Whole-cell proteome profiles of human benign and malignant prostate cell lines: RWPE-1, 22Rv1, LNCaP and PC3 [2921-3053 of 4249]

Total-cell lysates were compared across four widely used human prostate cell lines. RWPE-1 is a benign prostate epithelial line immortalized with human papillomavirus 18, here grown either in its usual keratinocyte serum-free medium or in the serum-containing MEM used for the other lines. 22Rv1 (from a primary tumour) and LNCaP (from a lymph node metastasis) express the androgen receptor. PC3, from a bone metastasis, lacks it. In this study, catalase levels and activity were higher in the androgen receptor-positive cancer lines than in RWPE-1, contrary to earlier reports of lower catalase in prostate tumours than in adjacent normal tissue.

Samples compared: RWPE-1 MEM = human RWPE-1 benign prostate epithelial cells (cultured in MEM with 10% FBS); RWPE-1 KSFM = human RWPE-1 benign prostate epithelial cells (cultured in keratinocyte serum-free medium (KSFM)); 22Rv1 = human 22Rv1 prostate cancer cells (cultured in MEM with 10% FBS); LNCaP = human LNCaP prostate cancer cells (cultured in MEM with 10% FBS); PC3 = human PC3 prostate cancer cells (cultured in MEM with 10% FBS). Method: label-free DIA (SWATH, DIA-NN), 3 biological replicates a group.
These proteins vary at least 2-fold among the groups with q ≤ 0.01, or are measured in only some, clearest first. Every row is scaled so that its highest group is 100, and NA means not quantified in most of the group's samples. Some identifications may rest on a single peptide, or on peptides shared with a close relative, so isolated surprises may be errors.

- MAP4 Microtubule-associated protein 4	RWPE-1 MEM = 77, RWPE-1 KSFM = 74, 22Rv1 = 58, LNCaP = 38, PC3 = 100
- PAXX Protein PAXX	RWPE-1 MEM = 68, RWPE-1 KSFM = 81, 22Rv1 = 100, LNCaP = 89, PC3 = 49
- GLMN Glomulin	RWPE-1 MEM = 73, RWPE-1 KSFM = 74, 22Rv1 = 54, LNCaP = 100, PC3 = 40
- NUDT15 Nucleotide triphosphate diphosphatase NUDT15	RWPE-1 MEM = 81, RWPE-1 KSFM = 100, 22Rv1 = 33, LNCaP = 79, PC3 = 49
- GFER FAD-linked sulfhydryl oxidase ALR	RWPE-1 MEM = 49, RWPE-1 KSFM = 36, 22Rv1 = 75, LNCaP = 100, PC3 = 54
- NHSL3 NHS-like protein 3	RWPE-1 MEM = 100, RWPE-1 KSFM = 75, 22Rv1 = NA, LNCaP = 51, PC3 = 37
- DOCK1 Dedicator of cytokinesis protein 1	RWPE-1 MEM = 97, RWPE-1 KSFM = 100, 22Rv1 = 55, LNCaP = 43, PC3 = 58
- PIP4K2B Phosphatidylinositol 5-phosphate 4-kinase type-2 beta	RWPE-1 MEM = 44, RWPE-1 KSFM = 61, 22Rv1 = 84, LNCaP = 100, PC3 = 95
- PFN1 Profilin-1	RWPE-1 MEM = 48, RWPE-1 KSFM = 58, 22Rv1 = 73, LNCaP = 76, PC3 = 100
- DHPS Deoxyhypusine synthase	RWPE-1 MEM = 52, RWPE-1 KSFM = 43, 22Rv1 = 100, LNCaP = 44, PC3 = 90
- ISOC2 Isochorismatase domain-containing protein 2	RWPE-1 MEM = 41, RWPE-1 KSFM = 52, 22Rv1 = 70, LNCaP = 100, PC3 = 55
- ASDURF ASNSD1 upstream open reading frame protein	RWPE-1 MEM = 99, RWPE-1 KSFM = 100, 22Rv1 = 39, LNCaP = 59, PC3 = 76
- FBXL15 F-box/LRR-repeat protein 15	RWPE-1 MEM = 21, RWPE-1 KSFM = 25, 22Rv1 = 100, LNCaP = 39, PC3 = 24
- RNF113A E3 ubiquitin-protein ligase RNF113A	RWPE-1 MEM = 84, RWPE-1 KSFM = 79, 22Rv1 = 44, LNCaP = 100, PC3 = 39
- IFI35 Interferon-induced 35 kDa protein	RWPE-1 MEM = 80, RWPE-1 KSFM = 47, 22Rv1 = NA, LNCaP = NA, PC3 = 100
- ITPRIP Inositol 1,4,5-trisphosphate receptor-interacting protein	RWPE-1 MEM = 100, RWPE-1 KSFM = 65, 22Rv1 = NA, LNCaP = 22, PC3 = 22
- MFF Mitochondrial fission factor	RWPE-1 MEM = 100, RWPE-1 KSFM = 92, 22Rv1 = 53, LNCaP = 40, PC3 = 88
- DCTN1 Dynactin subunit 1	RWPE-1 MEM = 87, RWPE-1 KSFM = 100, 22Rv1 = 53, LNCaP = 45, PC3 = 66
- TBC1D13 TBC1 domain family member 13	RWPE-1 MEM = 52, RWPE-1 KSFM = 43, 22Rv1 = 39, LNCaP = 63, PC3 = 100
- SLC38A1 Sodium-coupled neutral amino acid symporter 1	RWPE-1 MEM = 53, RWPE-1 KSFM = 76, 22Rv1 = 57, LNCaP = 33, PC3 = 100
- CLASP1 CLIP-associating protein 1	RWPE-1 MEM = 63, RWPE-1 KSFM = 83, 22Rv1 = 48, LNCaP = 60, PC3 = 100
- SSB Lupus La protein	RWPE-1 MEM = 71, RWPE-1 KSFM = 75, 22Rv1 = 45, LNCaP = 100, PC3 = 51
- MAGT1 Dolichyl-diphosphooligosaccharide--protein glycosyltransferase subunit MAGT1	RWPE-1 MEM = 57, RWPE-1 KSFM = 47, 22Rv1 = 100, LNCaP = 50, PC3 = 83
- LHPP Phospholysine phosphohistidine inorganic pyrophosphate phosphatase	RWPE-1 MEM = 90, RWPE-1 KSFM = 100, 22Rv1 = 59, LNCaP = 37, PC3 = 41
- XRCC4 DNA repair protein XRCC4	RWPE-1 MEM = 100, RWPE-1 KSFM = 70, 22Rv1 = 42, LNCaP = 47, PC3 = 47
- SQLE Squalene monooxygenase	RWPE-1 MEM = 80, RWPE-1 KSFM = 100, 22Rv1 = 80, LNCaP = 61, PC3 = 46
- SNX13 Sorting nexin-13	RWPE-1 MEM = 26, RWPE-1 KSFM = 46, 22Rv1 = 39, LNCaP = 27, PC3 = 100
- CRIM1 Cysteine-rich motor neuron 1 protein	RWPE-1 MEM = 55, RWPE-1 KSFM = 100, 22Rv1 = NA, LNCaP = NA, PC3 = 30
- TSPO Translocator protein	RWPE-1 MEM = 46, RWPE-1 KSFM = 54, 22Rv1 = 69, LNCaP = 88, PC3 = 100
- DCAF7 DDB1- and CUL4-associated factor 7	RWPE-1 MEM = 53, RWPE-1 KSFM = 47, 22Rv1 = 67, LNCaP = 58, PC3 = 100
- DNAJB2 DnaJ homolog subfamily B member 2	RWPE-1 MEM = 56, RWPE-1 KSFM = 40, 22Rv1 = 59, LNCaP = 54, PC3 = 100
- LDAH Lipid droplet-associated hydrolase	RWPE-1 MEM = 38, RWPE-1 KSFM = 70, 22Rv1 = NA, LNCaP = 100, PC3 = NA
- ALDH9A1 4-trimethylaminobutyraldehyde dehydrogenase	RWPE-1 MEM = 50, RWPE-1 KSFM = 61, 22Rv1 = 100, LNCaP = 96, PC3 = 49
- RAB27A Ras-related protein Rab-27A	RWPE-1 MEM = 100, RWPE-1 KSFM = 74, 22Rv1 = 44, LNCaP = 88, PC3 = 76
- ERLEC1 Endoplasmic reticulum lectin 1	RWPE-1 MEM = 38, RWPE-1 KSFM = 41, 22Rv1 = 82, LNCaP = 65, PC3 = 100
- DHX38 Pre-mRNA-splicing factor ATP-dependent RNA helicase PRP16	RWPE-1 MEM = 100, RWPE-1 KSFM = 98, 22Rv1 = 59, LNCaP = 61, PC3 = 49
- SCAP Sterol regulatory element-binding protein cleavage-activating protein	RWPE-1 MEM = 35, RWPE-1 KSFM = 39, 22Rv1 = 93, LNCaP = 58, PC3 = 100
- PANX1 Pannexin-1	RWPE-1 MEM = 60, RWPE-1 KSFM = 37, 22Rv1 = 34, LNCaP = 29, PC3 = 100
- C8orf33 UPF0488 protein C8orf33	RWPE-1 MEM = 91, RWPE-1 KSFM = 94, 22Rv1 = 100, LNCaP = 42, PC3 = 89
- FNBP4 Formin-binding protein 4	RWPE-1 MEM = 75, RWPE-1 KSFM = 71, 22Rv1 = 49, LNCaP = 100, PC3 = 43
- RIOK1 Serine/threonine-protein kinase RIO1	RWPE-1 MEM = 72, RWPE-1 KSFM = 100, 22Rv1 = 77, LNCaP = 54, PC3 = 37
- XYLB Xylulose kinase	RWPE-1 MEM = 26, RWPE-1 KSFM = 24, 22Rv1 = 67, LNCaP = 100, PC3 = 88
- CNNM3 Metal transporter CNNM3	RWPE-1 MEM = 100, RWPE-1 KSFM = 89, 22Rv1 = 45, LNCaP = 59, PC3 = 83
- PDLIM4 PDZ and LIM domain protein 4	RWPE-1 MEM = 100, RWPE-1 KSFM = 68, 22Rv1 = NA, LNCaP = NA, PC3 = 47
- GNAQ Guanine nucleotide-binding protein G(q) subunit alpha	RWPE-1 MEM = 88, RWPE-1 KSFM = 100, 22Rv1 = 48, LNCaP = NA, PC3 = NA
- EXOC1 Exocyst complex component 1	RWPE-1 MEM = 77, RWPE-1 KSFM = 69, 22Rv1 = 70, LNCaP = 50, PC3 = 100
- CALCOCO1 Calcium-binding and coiled-coil domain-containing protein 1	RWPE-1 MEM = 100, RWPE-1 KSFM = 49, 22Rv1 = 51, LNCaP = 29, PC3 = 83
- GGA3 ADP-ribosylation factor-binding protein GGA3	RWPE-1 MEM = 41, RWPE-1 KSFM = 40, 22Rv1 = 39, LNCaP = 45, PC3 = 100
- TDRD7 Tudor domain-containing protein 7	RWPE-1 MEM = 100, RWPE-1 KSFM = 75, 22Rv1 = 55, LNCaP = 30, PC3 = 65
- SCP2 Sterol carrier protein 2	RWPE-1 MEM = 50, RWPE-1 KSFM = 52, 22Rv1 = 64, LNCaP = 100, PC3 = 59
- AGFG1 Arf-GAP domain and FG repeat-containing protein 1	RWPE-1 MEM = 100, RWPE-1 KSFM = 93, 22Rv1 = 62, LNCaP = 49, PC3 = 92
- KIF5C Kinesin heavy chain isoform 5C	RWPE-1 MEM = NA, RWPE-1 KSFM = NA, 22Rv1 = 100, LNCaP = 45, PC3 = 22
- NCAPG Condensin complex subunit 3	RWPE-1 MEM = 48, RWPE-1 KSFM = 83, 22Rv1 = 100, LNCaP = 68, PC3 = 62
- MRPL30 Large ribosomal subunit protein uL30m	RWPE-1 MEM = 54, RWPE-1 KSFM = 98, 22Rv1 = 90, LNCaP = 100, PC3 = 40
- MLKL Mixed lineage kinase domain-like protein	RWPE-1 MEM = 65, RWPE-1 KSFM = 59, 22Rv1 = NA, LNCaP = 33, PC3 = 100
- BNIP3L BCL2/adenovirus E1B 19 kDa protein-interacting protein 3-like	RWPE-1 MEM = 33, RWPE-1 KSFM = NA, 22Rv1 = 73, LNCaP = 100, PC3 = 65
- MYBBP1A Myb-binding protein 1A	RWPE-1 MEM = 79, RWPE-1 KSFM = 85, 22Rv1 = 84, LNCaP = 100, PC3 = 48
- YIPF1 Protein YIPF1	RWPE-1 MEM = 64, RWPE-1 KSFM = 40, 22Rv1 = 45, LNCaP = 100, PC3 = 66
- ARHGEF16 Rho guanine nucleotide exchange factor 16	RWPE-1 MEM = 63, RWPE-1 KSFM = 63, 22Rv1 = 86, LNCaP = 100, PC3 = 47
- RAB8B Ras-related protein Rab-8B	RWPE-1 MEM = 73, RWPE-1 KSFM = 46, 22Rv1 = 39, LNCaP = 98, PC3 = 100
- FAM91A1 Protein FAM91A1	RWPE-1 MEM = 54, RWPE-1 KSFM = 50, 22Rv1 = 76, LNCaP = 74, PC3 = 100
- GDF15 Growth/differentiation factor 15	RWPE-1 MEM = NA, RWPE-1 KSFM = NA, 22Rv1 = 27, LNCaP = 100, PC3 = 22
- MIDEAS Mitotic deacetylase-associated SANT domain protein	RWPE-1 MEM = 100, RWPE-1 KSFM = 96, 22Rv1 = 45, LNCaP = 53, PC3 = 71
- NAT10 RNA cytidine acetyltransferase	RWPE-1 MEM = 83, RWPE-1 KSFM = 100, 22Rv1 = 47, LNCaP = 58, PC3 = 70
- AKR1B1 Aldo-keto reductase family 1 member B1	RWPE-1 MEM = 44, RWPE-1 KSFM = 54, 22Rv1 = NA, LNCaP = 100, PC3 = NA
- GIT2 ARF GTPase-activating protein GIT2	RWPE-1 MEM = 44, RWPE-1 KSFM = 39, 22Rv1 = 33, LNCaP = 49, PC3 = 100
- LYAR Cell growth-regulating nucleolar protein	RWPE-1 MEM = 65, RWPE-1 KSFM = 87, 22Rv1 = 84, LNCaP = 100, PC3 = 43
- EMD Emerin	RWPE-1 MEM = 89, RWPE-1 KSFM = 100, 22Rv1 = 51, LNCaP = 49, PC3 = 64
- RBM27 RNA-binding protein 27	RWPE-1 MEM = 100, RWPE-1 KSFM = 92, 22Rv1 = 65, LNCaP = 49, PC3 = 62
- OSBPL10 Oxysterol-binding protein-related protein 10	RWPE-1 MEM = 40, RWPE-1 KSFM = 49, 22Rv1 = 35, LNCaP = NA, PC3 = 100
- MFAP3 Microfibril-associated glycoprotein 3	RWPE-1 MEM = 100, RWPE-1 KSFM = 68, 22Rv1 = NA, LNCaP = 37, PC3 = NA
- MRPL54 Large ribosomal subunit protein mL54	RWPE-1 MEM = 61, RWPE-1 KSFM = 74, 22Rv1 = 100, LNCaP = 84, PC3 = 39
- HINT1 Adenosine 5'-monophosphoramidase HINT1	RWPE-1 MEM = 100, RWPE-1 KSFM = 95, 22Rv1 = 56, LNCaP = 89, PC3 = 37
- NCOA5 Nuclear receptor coactivator 5	RWPE-1 MEM = 100, RWPE-1 KSFM = 92, 22Rv1 = 48, LNCaP = 62, PC3 = 55
- L3MBTL3 Lethal(3)malignant brain tumor-like protein 3	RWPE-1 MEM = NA, RWPE-1 KSFM = 25, 22Rv1 = NA, LNCaP = 100, PC3 = NA
- NFIA Nuclear factor 1 A-type	RWPE-1 MEM = 68, RWPE-1 KSFM = 100, 22Rv1 = 23, LNCaP = 32, PC3 = 28
- CFL1 Cofilin-1	RWPE-1 MEM = 51, RWPE-1 KSFM = 46, 22Rv1 = 72, LNCaP = 66, PC3 = 100
- HNRNPR Heterogeneous nuclear ribonucleoprotein R	RWPE-1 MEM = 82, RWPE-1 KSFM = 100, 22Rv1 = 59, LNCaP = 47, PC3 = 52
- PTRH2 Peptidyl-tRNA hydrolase 2, mitochondrial	RWPE-1 MEM = 78, RWPE-1 KSFM = 85, 22Rv1 = 37, LNCaP = 100, PC3 = 76
- UTP4 U3 small nucleolar RNA-associated protein 4 homolog	RWPE-1 MEM = 83, RWPE-1 KSFM = 100, 22Rv1 = 43, LNCaP = 56, PC3 = 45
- WDR48 WD repeat-containing protein 48	RWPE-1 MEM = 50, RWPE-1 KSFM = 49, 22Rv1 = 100, LNCaP = 50, PC3 = 90
- PNISR Arginine/serine-rich protein PNISR	RWPE-1 MEM = 100, RWPE-1 KSFM = 100, 22Rv1 = 42, LNCaP = 40, PC3 = 41
- ZC3H7B Zinc finger CCCH domain-containing protein 7B	RWPE-1 MEM = 46, RWPE-1 KSFM = 42, 22Rv1 = 64, LNCaP = 67, PC3 = 100
- NABP2 SOSS complex subunit B1	RWPE-1 MEM = 47, RWPE-1 KSFM = 41, 22Rv1 = 100, LNCaP = 71, PC3 = 50
- LUC7L Putative RNA-binding protein Luc7-like 1	RWPE-1 MEM = 95, RWPE-1 KSFM = 100, 22Rv1 = 66, LNCaP = 48, PC3 = 41
- NSA2 Ribosome biogenesis protein NSA2 homolog	RWPE-1 MEM = 85, RWPE-1 KSFM = 73, 22Rv1 = 45, LNCaP = 100, PC3 = 52
- ADH1C Alcohol dehydrogenase 1C	RWPE-1 MEM = 39, RWPE-1 KSFM = 44, 22Rv1 = 23, LNCaP = 100, PC3 = 35
- DAAM1 Disheveled-associated activator of morphogenesis 1	RWPE-1 MEM = 100, RWPE-1 KSFM = 71, 22Rv1 = 66, LNCaP = 37, PC3 = 48
- PPP1R9B Neurabin-2	RWPE-1 MEM = 44, RWPE-1 KSFM = 40, 22Rv1 = 69, LNCaP = 46, PC3 = 100
- GLT8D1 Glycosyltransferase 8 domain-containing protein 1	RWPE-1 MEM = 45, RWPE-1 KSFM = 41, 22Rv1 = 58, LNCaP = 59, PC3 = 100
- P3H3 Prolyl 3-hydroxylase 3	RWPE-1 MEM = NA, RWPE-1 KSFM = NA, 22Rv1 = 100, LNCaP = NA, PC3 = 28
- DUS1L tRNA-dihydrouridine(16/17) synthase [NAD(P)(+)]-like	RWPE-1 MEM = 32, RWPE-1 KSFM = 29, 22Rv1 = 100, LNCaP = 59, PC3 = 27
- TBL3 Transducin beta-like protein 3	RWPE-1 MEM = 82, RWPE-1 KSFM = 100, 22Rv1 = 47, LNCaP = 58, PC3 = 76
- ZMYM4 Zinc finger MYM-type protein 4	RWPE-1 MEM = 36, RWPE-1 KSFM = 59, 22Rv1 = 100, LNCaP = 93, PC3 = 92
- LYSMD2 LysM and putative peptidoglycan-binding domain-containing protein 2	RWPE-1 MEM = 77, RWPE-1 KSFM = 75, 22Rv1 = 76, LNCaP = 100, PC3 = 38
- MICAL2 [F-actin]-monooxygenase MICAL2	RWPE-1 MEM = 24, RWPE-1 KSFM = 59, 22Rv1 = NA, LNCaP = NA, PC3 = 100
- TOP2B DNA topoisomerase 2-beta	RWPE-1 MEM = 66, RWPE-1 KSFM = 78, 22Rv1 = 91, LNCaP = 38, PC3 = 100
- TRIM32 E3 ubiquitin-protein ligase TRIM32	RWPE-1 MEM = 100, RWPE-1 KSFM = 96, 22Rv1 = 53, LNCaP = 47, PC3 = 97
- NUDT18 8-oxo-dGDP phosphatase NUDT18	RWPE-1 MEM = 38, RWPE-1 KSFM = 36, 22Rv1 = 56, LNCaP = 100, PC3 = 78
- TOR1B Torsin-1B	RWPE-1 MEM = 88, RWPE-1 KSFM = 47, 22Rv1 = 100, LNCaP = 55, PC3 = 51
- MICU2 Calcium uptake protein 2, mitochondrial	RWPE-1 MEM = 100, RWPE-1 KSFM = 82, 22Rv1 = 52, LNCaP = 51, PC3 = 41
- CLCC1 Chloride channel CLIC-like protein 1	RWPE-1 MEM = 55, RWPE-1 KSFM = 49, 22Rv1 = 76, LNCaP = 100, PC3 = 100
- AP5B1 AP-5 complex subunit beta-1	RWPE-1 MEM = 54, RWPE-1 KSFM = 44, 22Rv1 = 54, LNCaP = 29, PC3 = 100
- WDTC1 WD and tetratricopeptide repeats protein 1	RWPE-1 MEM = 62, RWPE-1 KSFM = 51, 22Rv1 = 83, LNCaP = 42, PC3 = 100
- MRPL11 Large ribosomal subunit protein uL11m	RWPE-1 MEM = 55, RWPE-1 KSFM = 81, 22Rv1 = 99, LNCaP = 100, PC3 = 39
- POGLUT1 Protein O-glucosyltransferase 1	RWPE-1 MEM = 100, RWPE-1 KSFM = 69, 22Rv1 = 89, LNCaP = 46, PC3 = 80
- DHCR7 7-dehydrocholesterol reductase	RWPE-1 MEM = 65, RWPE-1 KSFM = 100, 22Rv1 = 67, LNCaP = 48, PC3 = 70
- KPNA3 Importin subunit alpha-4	RWPE-1 MEM = 93, RWPE-1 KSFM = 100, 22Rv1 = 59, LNCaP = 47, PC3 = 83
- GLYR1 Cytokine-like nuclear factor N-PAC	RWPE-1 MEM = 76, RWPE-1 KSFM = 69, 22Rv1 = 100, LNCaP = 67, PC3 = 46
- P4HTM Transmembrane prolyl 4-hydroxylase	RWPE-1 MEM = 36, RWPE-1 KSFM = NA, 22Rv1 = 66, LNCaP = 74, PC3 = 100
- SBF2 Myotubularin-related protein 13	RWPE-1 MEM = NA, RWPE-1 KSFM = 29, 22Rv1 = 54, LNCaP = 39, PC3 = 100
- FNBP1L Formin-binding protein 1-like	RWPE-1 MEM = 75, RWPE-1 KSFM = 64, 22Rv1 = 100, LNCaP = 42, PC3 = 80
- SEC14L2 SEC14-like protein 2	RWPE-1 MEM = 46, RWPE-1 KSFM = 51, 22Rv1 = 34, LNCaP = 57, PC3 = 100
- HAT1 Histone acetyltransferase type B catalytic subunit	RWPE-1 MEM = 100, RWPE-1 KSFM = 72, 22Rv1 = 85, LNCaP = 90, PC3 = 47
- P4HA2 Prolyl 4-hydroxylase subunit alpha-2	RWPE-1 MEM = 83, RWPE-1 KSFM = 83, 22Rv1 = NA, LNCaP = 45, PC3 = 100
- PSMD9 26S proteasome non-ATPase regulatory subunit 9	RWPE-1 MEM = 78, RWPE-1 KSFM = 65, 22Rv1 = 89, LNCaP = 43, PC3 = 100
- NCK2 Cytoplasmic protein NCK2	RWPE-1 MEM = 73, RWPE-1 KSFM = 38, 22Rv1 = 29, LNCaP = 48, PC3 = 100
- TMEM131 Transmembrane protein 131	RWPE-1 MEM = 40, RWPE-1 KSFM = 36, 22Rv1 = 54, LNCaP = 54, PC3 = 100
- GXYLT1 Glucoside xylosyltransferase 1	RWPE-1 MEM = 51, RWPE-1 KSFM = 36, 22Rv1 = 100, LNCaP = 80, PC3 = 46
- NAT14 Probable N-acetyltransferase 14	RWPE-1 MEM = 72, RWPE-1 KSFM = 100, 22Rv1 = 47, LNCaP = 77, PC3 = 78
- DNAJB4 DnaJ homolog subfamily B member 4	RWPE-1 MEM = 100, RWPE-1 KSFM = 80, 22Rv1 = NA, LNCaP = 36, PC3 = 42
- PEX6 Peroxisomal ATPase PEX6	RWPE-1 MEM = 36, RWPE-1 KSFM = 43, 22Rv1 = 100, LNCaP = 42, PC3 = 56
- USP9Y Ubiquitin carboxyl-terminal hydrolase 9Y	RWPE-1 MEM = NA, RWPE-1 KSFM = NA, 22Rv1 = NA, LNCaP = 30, PC3 = 100
- MRPS25 Small ribosomal subunit protein mS25	RWPE-1 MEM = 68, RWPE-1 KSFM = 90, 22Rv1 = 91, LNCaP = 100, PC3 = 46
- VPS51 Vacuolar protein sorting-associated protein 51 homolog	RWPE-1 MEM = 50, RWPE-1 KSFM = 54, 22Rv1 = 78, LNCaP = 57, PC3 = 100
- NOTCH2 Neurogenic locus notch homolog protein 2	RWPE-1 MEM = 100, RWPE-1 KSFM = 93, 22Rv1 = 34, LNCaP = 36, PC3 = 88
- TONSL Tonsoku-like protein	RWPE-1 MEM = 78, RWPE-1 KSFM = 81, 22Rv1 = 100, LNCaP = 37, PC3 = 89
- KIAA1143 Uncharacterized protein KIAA1143	RWPE-1 MEM = 41, RWPE-1 KSFM = 39, 22Rv1 = 100, LNCaP = 65, PC3 = 73
- GPAT4 Glycerol-3-phosphate acyltransferase 4	RWPE-1 MEM = 44, RWPE-1 KSFM = NA, 22Rv1 = 100, LNCaP = 60, PC3 = 48
- CIB1 Calcium and integrin-binding protein 1	RWPE-1 MEM = 32, RWPE-1 KSFM = NA, 22Rv1 = 72, LNCaP = 100, PC3 = 93
- PAIP1 Polyadenylate-binding protein-interacting protein 1	RWPE-1 MEM = 53, RWPE-1 KSFM = 45, 22Rv1 = 55, LNCaP = 57, PC3 = 100
- TASOR2 Protein TASOR 2	RWPE-1 MEM = 55, RWPE-1 KSFM = 59, 22Rv1 = 100, LNCaP = 34, PC3 = 29
- OTUD6B Deubiquitinase OTUD6B	RWPE-1 MEM = 36, RWPE-1 KSFM = 45, 22Rv1 = 65, LNCaP = 79, PC3 = 100